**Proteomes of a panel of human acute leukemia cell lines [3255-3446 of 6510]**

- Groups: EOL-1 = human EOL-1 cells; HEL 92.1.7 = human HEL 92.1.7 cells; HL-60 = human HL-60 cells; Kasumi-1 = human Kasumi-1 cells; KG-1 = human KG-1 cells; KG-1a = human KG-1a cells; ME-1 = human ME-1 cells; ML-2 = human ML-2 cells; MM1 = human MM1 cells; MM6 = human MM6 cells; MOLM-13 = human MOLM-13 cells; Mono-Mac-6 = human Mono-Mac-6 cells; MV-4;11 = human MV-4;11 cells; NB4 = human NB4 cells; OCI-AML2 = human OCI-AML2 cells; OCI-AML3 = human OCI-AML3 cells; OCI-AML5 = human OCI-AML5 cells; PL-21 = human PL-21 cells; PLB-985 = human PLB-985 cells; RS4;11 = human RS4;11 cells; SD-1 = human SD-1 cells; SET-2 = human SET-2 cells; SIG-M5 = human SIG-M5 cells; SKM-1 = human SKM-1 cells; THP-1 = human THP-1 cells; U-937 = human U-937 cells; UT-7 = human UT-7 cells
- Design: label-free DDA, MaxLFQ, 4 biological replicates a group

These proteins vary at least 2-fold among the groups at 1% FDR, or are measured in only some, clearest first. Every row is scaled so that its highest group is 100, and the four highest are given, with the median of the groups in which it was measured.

gene	protein	levels
CNP	2',3'-cyclic-nucleotide 3'-phosphodiesterase	THP-1 (100), SET-2 (100), RS4;11 (97), MM1 (73), median of 27 (60)
ATP6V1D	V-type proton ATPase subunit D	Mono-Mac-6 (100), MM1 (94), PL-21 (89), EOL-1 (89), median of 27 (64)
RBM19	Probable RNA-binding protein 19	HEL 92.1.7 (100), PLB-985 (66), ML-2 (64), KG-1 (62), median of 27 (46)
TBC1D2B	TBC1 domain family member 2B	PLB-985 (100), HL-60 (96), KG-1a (95), EOL-1 (86), median of 25 (60)
POLR1D	DNA-directed RNA polymerases I and III subunit RPAC2	KG-1 (100), HL-60 (89), PLB-985 (78), MM6 (78), median of 27 (58)
CDC42BPA	Serine/threonine-protein kinase MRCK alpha	KG-1 (100), SET-2 (89), UT-7 (73), OCI-AML3 (59), median of 20 (30)
GGCT	Gamma-glutamylcyclotransferase	U-937 (100), PL-21 (90), NB4 (88), ME-1 (87), median of 27 (68)
BPHL	Serine hydrolase BPHL	KG-1 (100), RS4;11 (83), HL-60 (77), MM1 (74), median of 23 (40)
DENR	Density-regulated protein	UT-7 (100), RS4;11 (88), NB4 (87), KG-1a (80), median of 27 (57)
ZDHHC5	Palmitoyltransferase ZDHHC5	KG-1a (100), SKM-1 (57), U-937 (53), OCI-AML3 (52), median of 27 (34)
C17orf75	Protein Njmu-R1	RS4;11 (100), ML-2 (69), SKM-1 (63), ME-1 (61), median of 24 (44)
MIA2	Melanoma inhibitory activity protein 2	KG-1a (100), HL-60 (96), OCI-AML5 (95), ML-2 (94), median of 27 (69)
PSPC1	Paraspeckle component 1	THP-1 (100), MV-4;11 (79), KG-1a (77), EOL-1 (77), median of 27 (54)
NDUFA3	NADH dehydrogenase [ubiquinone] 1 alpha subcomplex subunit 3	HL-60 (100), MV-4;11 (79), SIG-M5 (76), PLB-985 (75), median of 27 (58)
SAR1A	Small COPII coat GTPase SAR1A	MM6 (100), MM1 (91), PL-21 (79), Kasumi-1 (78), median of 27 (59)
SLC44A2	Choline transporter-like protein 2	RS4;11 (100), UT-7 (39), HEL 92.1.7 (18), SET-2 (17), median of 9 (14)
CYRIA	CYFIP-related Rac1 interactor A	SKM-1 (100), NB4 (66), OCI-AML2 (61), MM1 (53), median of 21 (42)
CLPX	ATP-dependent clpX-like chaperone, mitochondrial	HL-60 (100), PLB-985 (52), UT-7 (50), KG-1 (50), median of 27 (43)
GTPBP4	GTP-binding protein 4	Kasumi-1 (100), UT-7 (71), HEL 92.1.7 (71), KG-1 (71), median of 27 (54)
VPS4A	Vacuolar protein sorting-associated protein 4A	NB4 (100), SET-2 (92), OCI-AML5 (89), KG-1a (84), median of 27 (66)
YWHAQ	14-3-3 protein theta	RS4;11 (100), U-937 (68), ME-1 (66), HEL 92.1.7 (64), median of 27 (46)
SMARCC2	SWI/SNF complex subunit SMARCC2	RS4;11 (100), THP-1 (90), ME-1 (83), MM1 (75), median of 27 (59)
MRS2	Magnesium transporter MRS2 homolog, mitochondrial	OCI-AML5 (100), OCI-AML2 (91), SKM-1 (71), HL-60 (53), median of 21 (31)
CNNM3	Metal transporter CNNM3	HL-60 (100), ME-1 (71), ML-2 (68), MM6 (66), median of 27 (47)
UBR4	E3 ubiquitin-protein ligase UBR4	SET-2 (100), UT-7 (87), HEL 92.1.7 (80), Kasumi-1 (58), median of 27 (43)
ENDOD1	Endonuclease domain-containing 1 protein	ME-1 (100), RS4;11 (70), HEL 92.1.7 (51), MM1 (39), median of 19 (21)
GDI1	Rab GDP dissociation inhibitor alpha	RS4;11 (100), OCI-AML2 (81), Mono-Mac-6 (79), OCI-AML3 (78), median of 27 (56)
BRIX1	Ribosome biogenesis protein BRX1 homolog	PLB-985 (100), Kasumi-1 (73), KG-1 (67), HL-60 (67), median of 27 (47)
EMC3	ER membrane protein complex subunit 3	HL-60 (100), ML-2 (86), SD-1 (61), KG-1a (58), median of 27 (43)
FAAH	Fatty-acid amide hydrolase 1	ML-2 (100), MM1 (56), SKM-1 (55), MOLM-13 (32), median of 14 (20)
ILKAP	Integrin-linked kinase-associated serine/threonine phosphatase 2C	KG-1a (100), NB4 (97), MM6 (95), SIG-M5 (93), median of 27 (76)
UBE2Q1	Ubiquitin-conjugating enzyme E2 Q1	PL-21 (100), SKM-1 (88), MM6 (84), OCI-AML3 (76), median of 27 (48)
SERF2	Small EDRK-rich factor 2	Mono-Mac-6 (100), RS4;11 (92), EOL-1 (86), SKM-1 (85), median of 27 (51)
TRIM28	Transcription intermediary factor 1-beta	UT-7 (100), SET-2 (91), THP-1 (89), MV-4;11 (84), median of 27 (61)
COPG1	Coatomer subunit gamma-1	SD-1 (100), Mono-Mac-6 (92), THP-1 (87), MM6 (84), median of 27 (65)
ARL8A	ADP-ribosylation factor-like protein 8A	HL-60 (100), Mono-Mac-6 (87), MM1 (87), MM6 (79), median of 24 (46)
GNL2	Nucleolar GTP-binding protein 2	Kasumi-1 (100), PLB-985 (98), HL-60 (81), OCI-AML3 (75), median of 27 (49)
NCBP3	Nuclear cap-binding protein subunit 3	OCI-AML3 (100), OCI-AML2 (94), ML-2 (82), SIG-M5 (76), median of 27 (58)
CAPRIN1	Caprin-1	Mono-Mac-6 (100), MM6 (91), OCI-AML5 (83), PLB-985 (74), median of 27 (60)
MBD2	Methyl-CpG-binding domain protein 2	SD-1 (100), KG-1a (67), RS4;11 (62), ME-1 (56), median of 27 (41)
FN3KRP	Ketosamine-3-kinase	MM1 (100), SET-2 (92), MM6 (75), Mono-Mac-6 (71), median of 27 (51)
CAPZA2	F-actin-capping protein subunit alpha-2	KG-1 (100), RS4;11 (93), KG-1a (87), SKM-1 (86), median of 27 (62)
MAD2L2	Mitotic spindle assembly checkpoint protein MAD2B	RS4;11 (100), NB4 (60), KG-1a (42), PLB-985 (40), median of 21 (28)
TBC1D22A	TBC1 domain family member 22A	ME-1 (100), RS4;11 (100), MM1 (92), MOLM-13 (84), median of 27 (62)
PPIH	Peptidyl-prolyl cis-trans isomerase H	THP-1 (100), ME-1 (98), HEL 92.1.7 (78), MM1 (74), median of 27 (51)
BET1	BET1 homolog	HL-60 (100), ME-1 (88), OCI-AML3 (85), RS4;11 (85), median of 27 (46)
DDX6	Probable ATP-dependent RNA helicase DDX6	KG-1a (100), SET-2 (99), KG-1 (77), UT-7 (71), median of 27 (53)
CDCA2	Cell division cycle-associated protein 2	U-937 (100), HEL 92.1.7 (89), SIG-M5 (79), KG-1a (76), median of 26 (40)
ITM2B	Integral membrane protein 2B	KG-1a (100), HL-60 (91), SIG-M5 (87), SKM-1 (86), median of 24 (55)
NAA25	N-alpha-acetyltransferase 25, NatB auxiliary subunit	UT-7 (100), MM6 (89), NB4 (85), SET-2 (82), median of 27 (59)
DIS3L	DIS3-like exonuclease 1	UT-7 (100), SET-2 (69), U-937 (54), KG-1a (51), median of 27 (29)
SERINC1	Serine incorporator 1	THP-1 (100), HL-60 (100), MOLM-13 (95), PL-21 (81), median of 24 (50)
MRPL30	Large ribosomal subunit protein uL30m	HL-60 (100), PLB-985 (59), SD-1 (54), SIG-M5 (53), median of 27 (38)
ISCA2	Iron-sulfur cluster assembly 2 homolog, mitochondrial	SET-2 (100), KG-1a (99), HL-60 (66), MM1 (65), median of 25 (47)
IPO7	Importin-7	MM6 (100), KG-1 (95), Kasumi-1 (86), Mono-Mac-6 (83), median of 27 (76)
HLA-DPB1	HLA class II histocompatibility antigen, DP beta 1 chain	SD-1 (100), MM1 (50), ME-1 (46), EOL-1 (24), median of 8 (9)
SAE1	SUMO-activating enzyme subunit 1	SET-2 (100), KG-1a (87), NB4 (80), EOL-1 (79), median of 27 (52)
CCDC93	Coiled-coil domain-containing protein 93	OCI-AML3 (100), MM1 (89), MOLM-13 (87), ML-2 (85), median of 27 (71)
ZNF787	Zinc finger protein 787	MV-4;11 (100), HEL 92.1.7 (85), EOL-1 (81), THP-1 (80), median of 27 (54)
ENOPH1	Enolase-phosphatase E1	PL-21 (100), ME-1 (99), SKM-1 (91), MM6 (89), median of 27 (59)
PSMA1	Proteasome subunit alpha type-1	U-937 (100), SD-1 (94), KG-1a (93), PL-21 (90), median of 27 (70)
NBAS	NBAS subunit of NRZ tethering complex	ME-1 (100), HEL 92.1.7 (73), HL-60 (70), Kasumi-1 (60), median of 27 (43)
DDX39A	ATP-dependent RNA helicase DDX39A	U-937 (100), OCI-AML5 (99), HEL 92.1.7 (87), KG-1a (82), median of 27 (55)
TLE4	Transducin-like enhancer protein 4	OCI-AML5 (100), OCI-AML2 (68), OCI-AML3 (62), THP-1 (60), median of 17 (32)
SSR3	Translocon-associated protein subunit gamma	HL-60 (100), KG-1a (43), MOLM-13 (43), PLB-985 (39), median of 27 (30)
USP5	Ubiquitin carboxyl-terminal hydrolase 5	PL-21 (100), SET-2 (82), UT-7 (81), MM1 (73), median of 27 (58)
SLTM	SAFB-like transcription modulator	RS4;11 (100), U-937 (85), PL-21 (75), SET-2 (75), median of 27 (65)
AKT2	RAC-beta serine/threonine-protein kinase	ML-2 (100), EOL-1 (100), SKM-1 (97), KG-1a (92), median of 27 (75)
COA7	Cytochrome c oxidase assembly factor 7	HEL 92.1.7 (100), PLB-985 (99), KG-1 (96), Kasumi-1 (86), median of 27 (64)
AARS2	Alanine--tRNA ligase, mitochondrial	HL-60 (100), THP-1 (91), MOLM-13 (78), EOL-1 (69), median of 27 (56)
RBM17	Splicing factor 45	KG-1a (100), Kasumi-1 (98), SET-2 (92), KG-1 (92), median of 27 (67)
UBA1	Ubiquitin-like modifier-activating enzyme 1	U-937 (100), SET-2 (97), SD-1 (93), Mono-Mac-6 (92), median of 27 (72)
SNX6	Sorting nexin-6	RS4;11 (100), MM1 (92), Mono-Mac-6 (82), OCI-AML5 (81), median of 27 (63)
PSMA7	Proteasome subunit alpha type-7	SD-1 (100), MM1 (91), KG-1a (89), OCI-AML5 (82), median of 27 (68)
TRIM56	E3 ubiquitin-protein ligase TRIM56	RS4;11 (100), KG-1 (96), NB4 (96), OCI-AML3 (90), median of 27 (59)
PRP4K	Serine/threonine-protein kinase PRP4 homolog	UT-7 (100), U-937 (73), SET-2 (69), EOL-1 (68), median of 27 (55)
UBXN4	UBX domain-containing protein 4	Mono-Mac-6 (100), HL-60 (99), ML-2 (83), THP-1 (78), median of 27 (63)
ARPC3	Actin-related protein 2/3 complex subunit 3	OCI-AML2 (100), MM1 (90), THP-1 (87), OCI-AML5 (87), median of 27 (65)
HSPD1	60 kDa heat shock protein, mitochondrial	HL-60 (100), NB4 (81), HEL 92.1.7 (67), THP-1 (63), median of 27 (49)
KRR1	KRR1 small subunit processome component homolog	HEL 92.1.7 (100), NB4 (93), UT-7 (86), PLB-985 (79), median of 27 (57)
FLII	Protein flightless-1 homolog	SKM-1 (100), OCI-AML2 (99), THP-1 (97), MOLM-13 (88), median of 27 (64)
STX17	Syntaxin-17	HL-60 (100), KG-1a (93), UT-7 (83), MM1 (76), median of 26 (49)
EP400	E1A-binding protein p400	THP-1 (100), RS4;11 (92), ML-2 (91), Kasumi-1 (90), median of 27 (58)
EIF4G1	Eukaryotic translation initiation factor 4 gamma 1	OCI-AML2 (100), SKM-1 (86), HEL 92.1.7 (85), MM6 (84), median of 27 (68)
SMIM24	Small integral membrane protein 24	KG-1a (100), KG-1 (61), ME-1 (49), RS4;11 (21), median of 7 (21)
NSA2	Ribosome biogenesis protein NSA2 homolog	SD-1 (100), Kasumi-1 (86), SIG-M5 (86), OCI-AML3 (84), median of 26 (49)
NME4	Nucleoside diphosphate kinase, mitochondrial	SET-2 (100), ME-1 (80), KG-1 (45), UT-7 (39), median of 14 (27)
PRAG1	Inactive tyrosine-protein kinase PRAG1	OCI-AML3 (100), RS4;11 (80), MOLM-13 (69), EOL-1 (53), median of 16 (36)
CCDC12	Coiled-coil domain-containing protein 12	NB4 (100), THP-1 (91), OCI-AML2 (82), OCI-AML5 (81), median of 27 (67)
G3BP2	Ras GTPase-activating protein-binding protein 2	SET-2 (100), THP-1 (90), PL-21 (88), Mono-Mac-6 (84), median of 27 (58)
RGS19	Regulator of G-protein signaling 19	NB4 (100), SKM-1 (97), OCI-AML2 (73), SIG-M5 (70), median of 26 (40)
TIA1	Cytotoxic granule associated RNA binding protein TIA1	RS4;11 (100), ME-1 (79), EOL-1 (78), KG-1 (71), median of 27 (52)
ZNF460	Zinc finger protein 460	MV-4;11 (100), RS4;11 (88), THP-1 (87), Kasumi-1 (82), median of 25 (60)
VPS37B	Vacuolar protein sorting-associated protein 37B	SET-2 (100), SD-1 (84), HEL 92.1.7 (70), UT-7 (69), median of 26 (36)
HDGF	Hepatoma-derived growth factor	PL-21 (100), PLB-985 (76), OCI-AML5 (75), KG-1a (71), median of 27 (55)
MYH9	Myosin-9	NB4 (100), MM1 (99), THP-1 (94), MOLM-13 (88), median of 27 (67)
DRG2	Developmentally-regulated GTP-binding protein 2	EOL-1 (100), SD-1 (94), UT-7 (92), NB4 (85), median of 27 (61)
NKRF	NF-kappa-B-repressing factor	U-937 (100), SIG-M5 (88), NB4 (72), OCI-AML2 (71), median of 27 (61)
SUPT5H	Transcription elongation factor SPT5	UT-7 (100), THP-1 (75), SET-2 (71), RS4;11 (61), median of 27 (53)
ARMC6	Armadillo repeat-containing protein 6	HL-60 (100), PLB-985 (92), U-937 (88), Kasumi-1 (86), median of 27 (63)
MRPL1	Large ribosomal subunit protein uL1m	PLB-985 (100), HL-60 (90), HEL 92.1.7 (79), SET-2 (79), median of 27 (61)
FCGR2A	Low affinity immunoglobulin gamma Fc region receptor II-a	OCI-AML5 (100), UT-7 (92), THP-1 (75), MOLM-13 (73), median of 21 (45)
DNAJC8	DnaJ homolog subfamily C member 8	PL-21 (100), HEL 92.1.7 (96), UT-7 (94), Mono-Mac-6 (86), median of 27 (66)
BRD3	Bromodomain-containing protein 3	SKM-1 (100), Kasumi-1 (87), NB4 (87), OCI-AML2 (86), median of 27 (61)
LIMD1	LIM domain-containing protein 1	OCI-AML5 (100), SD-1 (86), RS4;11 (86), KG-1 (83), median of 27 (59)
BANF1	Barrier-to-autointegration factor	KG-1a (100), ME-1 (96), SET-2 (87), NB4 (73), median of 27 (49)
CCT7	T-complex protein 1 subunit eta	SIG-M5 (100), HEL 92.1.7 (92), MOLM-13 (85), EOL-1 (84), median of 27 (73)
ATP5F1A	ATP synthase F(1) complex subunit alpha, mitochondrial	HL-60 (100), HEL 92.1.7 (68), THP-1 (68), Kasumi-1 (67), median of 27 (52)
MPZL1	Myelin protein zero-like protein 1	RS4;11 (100), ME-1 (57), EOL-1 (55), HL-60 (54), median of 13 (35)
RABGEF1	Rab5 GDP/GTP exchange factor	RS4;11 (100), SD-1 (82), UT-7 (69), MV-4;11 (67), median of 27 (45)
BPNT2	Golgi-resident adenosine 3',5'-bisphosphate 3'-phosphatase	MOLM-13 (100), KG-1 (87), SIG-M5 (86), U-937 (83), median of 27 (53)
ELP2	Elongator complex protein 2	HL-60 (100), U-937 (98), UT-7 (88), EOL-1 (87), median of 27 (65)
EIF3J	Eukaryotic translation initiation factor 3 subunit J	Mono-Mac-6 (100), MM6 (86), U-937 (85), PLB-985 (84), median of 27 (66)
METTL16	RNA N(6)-adenosine-methyltransferase METTL16	RS4;11 (100), SET-2 (92), SD-1 (89), PL-21 (85), median of 27 (62)
ATXN10	Ataxin-10	SKM-1 (100), HL-60 (96), PL-21 (86), OCI-AML3 (86), median of 27 (67)
TRAPPC8	Trafficking protein particle complex subunit 8	MM1 (100), MM6 (84), Mono-Mac-6 (81), SKM-1 (81), median of 27 (60)
KIF18B	Kinesin-like protein KIF18B	ML-2 (100), THP-1 (80), RS4;11 (78), HL-60 (64), median of 23 (50)
SNUPN	Snurportin-1	KG-1 (100), U-937 (100), Mono-Mac-6 (88), MM6 (77), median of 27 (55)
RRP1	Ribosomal RNA processing protein 1 homolog A	UT-7 (100), U-937 (99), SET-2 (98), PLB-985 (93), median of 27 (66)
TUFM	Elongation factor Tu, mitochondrial	HL-60 (100), ME-1 (63), PLB-985 (55), OCI-AML5 (49), median of 27 (40)
MIF	Macrophage migration inhibitory factor	KG-1a (100), Kasumi-1 (92), ME-1 (88), PLB-985 (82), median of 27 (61)
SCP2	Sterol carrier protein 2	HL-60 (100), SET-2 (82), ME-1 (72), SKM-1 (67), median of 27 (46)
MTX1	Metaxin-1	HL-60 (100), SKM-1 (84), PLB-985 (77), Kasumi-1 (72), median of 27 (55)
CWC22	Pre-mRNA-splicing factor CWC22 homolog	THP-1 (100), HL-60 (86), U-937 (78), MM6 (72), median of 27 (59)
DHX33	ATP-dependent RNA helicase DHX33	HL-60 (100), Kasumi-1 (84), SD-1 (74), PLB-985 (73), median of 27 (53)
RACK1	Small ribosomal subunit protein RACK1	HL-60 (100), SD-1 (89), U-937 (89), KG-1 (86), median of 27 (77)
TLN1	Talin-1	UT-7 (100), MM1 (94), OCI-AML3 (88), OCI-AML2 (88), median of 27 (59)
PAK1IP1	p21-activated protein kinase-interacting protein 1	KG-1 (100), ME-1 (82), UT-7 (78), PL-21 (77), median of 27 (58)
GET3	ATPase GET3	OCI-AML5 (100), U-937 (84), ME-1 (81), SET-2 (75), median of 27 (59)
H2AX	Histone H2AX	ME-1 (100), KG-1a (64), SET-2 (42), OCI-AML2 (42), median of 21 (28)
EXOSC7	Exosome complex component RRP42	KG-1a (100), OCI-AML2 (92), KG-1 (91), OCI-AML5 (86), median of 27 (60)
NHLRC2	NHL repeat-containing protein 2	MM6 (100), ME-1 (95), HL-60 (85), PL-21 (82), median of 27 (66)
HLA-DQB1	HLA class II histocompatibility antigen, DQ beta 1 chain	SD-1 (100), ME-1 (8), MM1 (4)
FRG1	Protein FRG1	HEL 92.1.7 (100), PLB-985 (80), UT-7 (80), EOL-1 (73), median of 27 (58)
PARN	Poly(A)-specific ribonuclease PARN	HL-60 (100), SD-1 (92), EOL-1 (66), ML-2 (66), median of 27 (53)
CD47	Leukocyte surface antigen CD47	SET-2 (100), HEL 92.1.7 (88), SD-1 (72), Mono-Mac-6 (72), median of 23 (52)
TMEM30A	Cell cycle control protein 50A	OCI-AML2 (100), Mono-Mac-6 (84), PL-21 (80), OCI-AML3 (78), median of 27 (51)
DDX55	ATP-dependent RNA helicase DDX55	ML-2 (100), SIG-M5 (80), Kasumi-1 (79), NB4 (70), median of 27 (57)
TMEM164	Transmembrane protein 164	SET-2 (100), ME-1 (91), NB4 (86), HL-60 (68), median of 23 (43)
WDR70	WD repeat-containing protein 70	OCI-AML3 (100), PLB-985 (86), SET-2 (71), NB4 (69), median of 27 (57)
KTI12	Protein KTI12 homolog	U-937 (100), ML-2 (74), UT-7 (69), THP-1 (67), median of 27 (47)
PTRH2	Peptidyl-tRNA hydrolase 2, mitochondrial	Kasumi-1 (100), HL-60 (91), UT-7 (64), KG-1 (61), median of 27 (51)
ARL2	ADP-ribosylation factor-like protein 2	HL-60 (100), Kasumi-1 (82), KG-1a (81), SET-2 (76), median of 27 (44)
H1-3	Histone H1.3	NB4 (100), KG-1a (99), OCI-AML5 (85), RS4;11 (78), median of 24 (38)
NIP7	60S ribosome subunit biogenesis protein NIP7 homolog	HL-60 (100), SD-1 (94), HEL 92.1.7 (86), ML-2 (79), median of 27 (56)
QKI	KH domain-containing RNA-binding protein QKI	HEL 92.1.7 (100), NB4 (99), MV-4;11 (95), EOL-1 (92), median of 26 (69)
PQBP1	Polyglutamine-binding protein 1	UT-7 (100), U-937 (77), SD-1 (75), RS4;11 (72), median of 27 (53)
PSMD9	26S proteasome non-ATPase regulatory subunit 9	NB4 (100), SD-1 (72), Kasumi-1 (68), SIG-M5 (65), median of 27 (53)
TIMMDC1	Complex I assembly factor TIMMDC1, mitochondrial	MM6 (100), ML-2 (94), OCI-AML3 (89), SIG-M5 (82), median of 27 (62)
EEF1B2	Elongation factor 1-beta	KG-1a (100), MM6 (90), PLB-985 (81), SET-2 (80), median of 27 (57)
SLC25A11	Mitochondrial 2-oxoglutarate/malate carrier protein	SET-2 (100), ML-2 (93), OCI-AML3 (88), MV-4;11 (87), median of 27 (54)
DPF2	Zinc finger protein ubi-d4	RS4;11 (100), EOL-1 (67), OCI-AML2 (66), ME-1 (66), median of 27 (58)
DNAJB4	DnaJ homolog subfamily B member 4	MM1 (100), Mono-Mac-6 (92), MM6 (88), HEL 92.1.7 (72), median of 15 (21)
ABHD17B	Alpha/beta hydrolase domain-containing protein 17B	HL-60 (100), Kasumi-1 (98), OCI-AML3 (79), OCI-AML5 (74), median of 26 (50)
CIAO1	Probable cytosolic iron-sulfur protein assembly protein CIAO1	U-937 (100), HL-60 (96), Kasumi-1 (96), ME-1 (84), median of 27 (66)
CLIC1	Chloride intracellular channel protein 1	MOLM-13 (100), THP-1 (86), SKM-1 (78), EOL-1 (77), median of 27 (64)
PARK7	Parkinson disease protein 7	HEL 92.1.7 (100), SET-2 (72), Mono-Mac-6 (72), OCI-AML3 (70), median of 27 (54)
VCP	Transitional endoplasmic reticulum ATPase	NB4 (100), SD-1 (59), KG-1a (55), OCI-AML2 (53), median of 27 (44)
RAP1A	Ras-related protein Rap-1A	HEL 92.1.7 (100), SD-1 (94), OCI-AML2 (89), U-937 (86), median of 26 (70)
RIPK1	Receptor-interacting serine/threonine-protein kinase 1	UT-7 (100), KG-1a (88), KG-1 (87), ML-2 (78), median of 27 (53)
PSMD10	26S proteasome non-ATPase regulatory subunit 10	SET-2 (100), RS4;11 (87), U-937 (79), PL-21 (79), median of 27 (61)
MAZ	Myc-associated zinc finger protein	RS4;11 (100), NB4 (73), PLB-985 (67), THP-1 (65), median of 27 (47)
LAGE3	EKC/KEOPS complex subunit LAGE3	Mono-Mac-6 (100), U-937 (100), OCI-AML2 (97), MV-4;11 (80), median of 27 (57)
ILK	Scaffold protein ILK	SET-2 (100), HEL 92.1.7 (82), Mono-Mac-6 (73), U-937 (58), median of 27 (50)
TPI1	Triosephosphate isomerase	PL-21 (100), HEL 92.1.7 (81), NB4 (77), MM1 (77), median of 27 (63)
RPL26L1	Ribosomal protein uL24-like	PLB-985 (100), HEL 92.1.7 (95), KG-1a (92), UT-7 (90), median of 25 (49)
OARD1	ADP-ribose glycohydrolase OARD1	HL-60 (100), MOLM-13 (93), RS4;11 (89), ME-1 (84), median of 27 (63)
NAT10	RNA cytidine acetyltransferase	HL-60 (100), ME-1 (81), PLB-985 (76), KG-1a (74), median of 27 (54)
COMMD9	COMM domain-containing protein 9	U-937 (100), MM1 (99), PL-21 (98), OCI-AML5 (94), median of 27 (64)
ASCC3	Activating signal cointegrator 1 complex subunit 3	OCI-AML2 (100), SET-2 (99), OCI-AML5 (94), PL-21 (93), median of 27 (80)
PPP6R1	Serine/threonine-protein phosphatase 6 regulatory subunit 1	OCI-AML2 (100), Mono-Mac-6 (96), U-937 (95), HL-60 (94), median of 27 (73)
HEXIM1	Protein HEXIM1	OCI-AML2 (100), Kasumi-1 (99), SET-2 (94), THP-1 (92), median of 27 (69)
KDM5C	Lysine-specific demethylase 5C	SET-2 (100), NB4 (72), RS4;11 (58), ML-2 (55), median of 27 (42)
YKT6	Synaptobrevin homolog YKT6	PL-21 (100), NB4 (96), MM6 (81), Mono-Mac-6 (81), median of 27 (52)
ZC3H15	Zinc finger CCCH domain-containing protein 15	U-937 (100), HEL 92.1.7 (90), UT-7 (79), SD-1 (74), median of 27 (49)
KDM4A	Lysine-specific demethylase 4A	THP-1 (100), HEL 92.1.7 (39), MV-4;11 (38), SET-2 (34), median of 23 (22)
RAD51AP1	RAD51-associated protein 1	HEL 92.1.7 (100), UT-7 (93), RS4;11 (83), PL-21 (64), median of 26 (33)
SLC25A5	ADP/ATP translocase 2	U-937 (100), HL-60 (100), SKM-1 (96), Kasumi-1 (88), median of 27 (62)
USP36	Ubiquitin carboxyl-terminal hydrolase 36	Kasumi-1 (100), SIG-M5 (98), RS4;11 (82), ME-1 (81), median of 27 (51)
COG6	Conserved oligomeric Golgi complex subunit 6	HL-60 (100), MOLM-13 (87), ML-2 (85), PL-21 (73), median of 27 (50)
MALT1	Mucosa-associated lymphoid tissue lymphoma translocation protein 1	SD-1 (100), KG-1a (22), ML-2 (19), MM1 (19), median of 22 (13)
CUEDC2	CUE domain-containing protein 2	U-937 (100), Kasumi-1 (79), RS4;11 (61), OCI-AML2 (61), median of 25 (40)
FTO	Alpha-ketoglutarate-dependent dioxygenase FTO	PL-21 (100), SET-2 (91), KG-1a (87), OCI-AML3 (75), median of 27 (57)
PPP5C	Serine/threonine-protein phosphatase 5	KG-1a (100), NB4 (86), UT-7 (74), HEL 92.1.7 (67), median of 27 (54)
COMMD10	COMM domain-containing protein 10	U-937 (100), ML-2 (99), MM1 (92), PLB-985 (87), median of 27 (67)
SMC6	Structural maintenance of chromosomes protein 6	RS4;11 (100), SD-1 (88), ML-2 (87), KG-1 (83), median of 27 (57)
ZNF512	Zinc finger protein 512	Kasumi-1 (100), MM1 (90), RS4;11 (89), HEL 92.1.7 (86), median of 27 (66)
AASDHPPT	L-aminoadipate-semialdehyde dehydrogenase-phosphopantetheinyl transferase	KG-1a (100), RS4;11 (84), ME-1 (83), HEL 92.1.7 (78), median of 27 (54)
PSMB1	Proteasome subunit beta type-1	SET-2 (100), MM1 (92), SD-1 (89), EOL-1 (80), median of 27 (66)
DENND4B	DENN domain-containing protein 4B	SKM-1 (100), THP-1 (85), UT-7 (68), MM6 (62), median of 24 (32)
NOL11	Nucleolar protein 11	U-937 (100), SIG-M5 (86), HEL 92.1.7 (78), NB4 (66), median of 27 (59)
ETFA	Electron transfer flavoprotein subunit alpha, mitochondrial	ML-2 (100), HL-60 (94), MM1 (93), OCI-AML3 (86), median of 27 (59)